# Mycobacterium tuberculosis H37Rv proteome over 20 hours of nitric oxide donor exposure and matched controls

Broth cultures of the virulent Mycobacterium tuberculosis laboratory strain H37Rv were grown to late exponential phase. They were then exposed to a sub-lethal dose of DETA/NO, a compound that slowly releases nitric oxide, or left untreated, and harvested after 30 minutes, 2, 6 and 20 hours. Nitric oxide and related reactive nitrogen species are among the main antimicrobial weapons that macrophages use against this pathogen. Whole-cell lysates were compared by label-free proteomics.

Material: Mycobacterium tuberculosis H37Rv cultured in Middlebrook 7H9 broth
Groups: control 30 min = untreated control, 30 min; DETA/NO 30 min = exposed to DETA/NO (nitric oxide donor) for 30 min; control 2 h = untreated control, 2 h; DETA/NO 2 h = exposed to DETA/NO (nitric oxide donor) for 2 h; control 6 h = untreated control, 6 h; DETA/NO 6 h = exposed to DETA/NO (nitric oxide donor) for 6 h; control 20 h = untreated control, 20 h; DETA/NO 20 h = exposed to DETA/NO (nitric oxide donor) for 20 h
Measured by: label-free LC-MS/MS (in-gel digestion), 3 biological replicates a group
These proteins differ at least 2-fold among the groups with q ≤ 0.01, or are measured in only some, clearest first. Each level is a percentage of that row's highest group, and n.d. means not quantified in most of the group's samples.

symbol,protein_name,control 30 min,DETA/NO 30 min,control 2 h,DETA/NO 2 h,control 6 h,DETA/NO 6 h,control 20 h,DETA/NO 20 h
Rv3054c,NADPH-dependent FMN reductase-like domain-containing protein,<1,<1,<1,4,<1,24,<1,100
Rv1405c,Uncharacterized protein Rv1405c,1,2,1,3,<1,13,1,100
hrp1,Hypoxic response protein 1,100,64,44,91,13,95,2,40
fdxC,Probable ferredoxin FdxC,100,40,53,9,46,3,45,2
fdxA,Ferredoxin,100,21,16,11,6,7,4,2
Rv1465,Possible nitrogen fixation related protein,5,2,4,17,9,79,14,100
Rv1687c,Probable conserved ATP-binding protein ABC transporter,6,85,4,100,4,40,5,80
Rv3839,DUF2470 domain-containing protein,2,3,5,18,19,79,8,100
csd,Probable cysteine desulfurase,8,10,13,15,17,34,21,100
Rv1463,Probable conserved ATP-binding protein ABC transporter,11,13,12,27,18,48,20,100
hsp,Heat shock protein Hsp (Heat-stress-induced ribosome-binding protein A),7,5,5,100,7,66,11,47
Rv3403c,Uncharacterized protein Rv3403c,15,9,18,16,25,55,20,100
Rv1050,Probable oxidoreductase,6,7,11,6,8,10,11,100
oxcA,Probable oxalyl-CoA decarboxylase OxcA,2,2,3,9,3,34,6,100
Rv2617c,Probable transmembrane protein,1,2,2,4,3,23,3,100
Rv0839,Methyltransferase domain-containing protein,12,9,11,10,11,40,18,100
Rv2622,Possible methyltransferase (Methylase),18,20,18,26,21,44,22,100
narX,Nitrate reductase-like protein NarX,100,81,58,45,15,19,10,11
Rv1462,Iron-sulfur cluster assembly SufBD family protein Rv1462,16,18,20,29,27,46,32,100
cadI,Cadmium-induced protein CadI,17,25,18,28,12,100,22,56
Rv0140,Conserved protein,14,21,9,67,13,100,21,79
mbtC,Polyketide synthetase MbtC (Polyketide synthase),16,14,30,17,37,52,37,100
Rv2033c,DUF3097 domain-containing protein,18,18,12,21,15,n.d.,100,n.d.
Rv3267,Conserved protein (CPSA-related protein),15,12,14,13,17,13,100,12
Rv3038c,Conserved protein,17,19,26,15,52,23,100,31
Rv1461,Iron-sulfur cluster assembly SufBD family protein Rv1461,13,18,16,35,17,48,22,100
nadA,Quinolinate synthase,56,55,62,41,69,21,100,29
Rv1998c,Uncharacterized protein Rv1998c,33,38,49,34,49,13,100,20
icl,Isocitrate lyase,17,16,17,18,19,31,15,100
mbtM,Medium/long-chain-fatty-acid--[acyl-carrier-protein] ligase MbtM,24,24,39,22,81,71,49,100
metXA,Homoserine O-acetyltransferase,86,77,100,67,59,37,32,23
Rv3134c,Universal stress protein Rv3134c,96,98,100,91,69,67,25,45
Rv3402c,Protein Rv3402c,19,n.d.,33,31,59,100,16,61
acg,Putative NAD(P)H nitroreductase acg,100,96,94,92,63,62,27,51
Rv0567,Probable methyltransferase/methylase,71,74,90,59,84,31,100,35
fdxD,Probable ferredoxin FdxD,100,98,66,67,74,62,93,16
esxB,ESAT-6-like protein EsxB,41,77,18,100,21,66,28,80
pks15,Putative inactive phenolphthiocerol synthesis polyketide synthase type I Pks15,28,18,52,15,94,33,100,29
mbtG,L-lysine N6-monooxygenase MbtG,25,28,29,33,55,50,52,100
miaB,tRNA-2-methylthio-N(6)-dimethylallyladenosine synthase,100,94,66,42,39,26,53,22
Rv2958c,PGL/p-HBAD biosynthesis glycosyltransferase Rv2958c,24,27,50,24,76,26,100,n.d.
Rv2954c,Methyltransferase type 12 domain-containing protein,35,31,51,25,78,26,100,17
celA1,Glucanase,47,43,62,37,100,29,98,16
Rv3463,Conserved protein,32,37,33,48,36,64,38,100
moeB2,Probable molybdenum cofactor biosynthesis protein MoeB2 (MPT-synthase sulfurylase) (Molybdopterin synthase sulphurylase),30,33,35,25,39,22,100,18
ino1,Inositol-3-phosphate synthase,70,59,100,51,74,45,49,21
Rv2557,Uncharacterized protein Rv2557,99,100,39,90,21,49,18,39
dacB2,D-alanyl-D-alanine carboxypeptidase DacB2,34,23,50,26,62,n.d.,100,n.d.
tgs1,Probable diacyglycerol O-acyltransferase tgs1,100,96,76,82,61,61,31,63
Rv2229c,Uncharacterized protein Rv2229c,84,96,71,100,88,50,83,29
fadD7,Probable fatty-acid-CoA ligase FadD7 (Fatty-acid-CoA synthetase) (Fatty-acid-CoA synthase),35,33,29,38,35,79,45,100
ispH2,4-hydroxy-3-methylbut-2-enyl diphosphate reductase 2,86,100,85,88,60,37,55,31
Rv3131,Putative NAD(P)H nitroreductase Rv3131,100,97,100,80,65,64,31,54
mbtN,Acyl-[acyl-carrier-protein] dehydrogenase MbtN,30,38,58,26,100,87,41,99
Rv1738,Uncharacterized protein Rv1738,94,62,47,90,61,100,19,38
korB,2-oxoglutarate oxidoreductase subunit KorB,73,91,100,66,76,50,71,29
Rv3049c,Probable monooxygenase,40,31,49,25,59,58,100,94
arsC,Probable arsenic-transport integral membrane protein ArsC,23,24,28,24,24,37,28,100
nadB,L-aspartate oxidase,38,35,38,46,69,90,71,100
Rv0079,Dormancy associated translation inhibitor,93,100,83,91,65,75,31,76
dus,Probable tRNA-dihydrouridine synthase,92,90,100,79,72,75,40,90
mbtI,Salicylate synthase,39,37,73,37,100,49,72,85
ftsZ,Cell division protein FtsZ,38,38,45,31,48,26,100,26
lipA,Lipoyl synthase,69,82,100,43,73,n.d.,87,27
lipP,Probable esterase/lipase LipP,66,47,71,46,87,45,100,28
sigB,RNA polymerase sigma factor SigB,36,54,50,100,37,67,47,72
irtB,Mycobactin import ATP-binding/permease protein IrtB,41,34,69,34,96,100,86,95
papA1,2'-acyl-2-O-sulfo-trehalose (hydroxy)phthioceranyltransferase PapA1,49,38,63,35,90,63,100,70
Rv0184,Uncharacterized protein,38,60,46,47,66,31,100,38
Rv3127,Uncharacterized protein Rv3127,81,90,100,74,65,58,31,60
cyp130,Cytochrome P450 130,57,45,77,48,71,n.d.,100,31
Rv0495c,Probable redox regulatory protein Rv0495c,100,100,77,100,64,56,74,33
bioB,Biotin synthase,63,79,92,74,75,31,100,31
nrdF2,Ribonucleoside-diphosphate reductase subunit beta nrdF2,98,98,100,87,67,40,86,35
espG3,ESX-3 secretion-associated protein EspG3,39,43,72,53,81,69,67,100
cwlM,N-acetylmuramoyl-L-alanine amidase CwlM,72,74,83,58,89,46,100,42
hpf,Ribosome hibernation promotion factor,73,87,56,100,45,64,44,95
nrdF1,Ribonucleoside-diphosphate reductase subunit beta nrdF1,54,53,84,52,100,46,96,58

The ABC transporter subunit Rv1687c is higher under nitric oxide than in its time-matched control at every time point. The iron–sulfur cluster assembly machinery (Rv1461, Rv1462, Rv1463, csd) and the mycobactin siderophore enzymes MbtC, MbtG and MbtM peak after 20 hours of exposure, consistent with damage to iron–sulfur proteins and a response resembling iron starvation. Hypoxia-associated proteins such as Hrp1, FdxA and NarX are highest in the earliest untreated cultures and fall over time in the controls, so each treated sample is best read against its own time-matched control.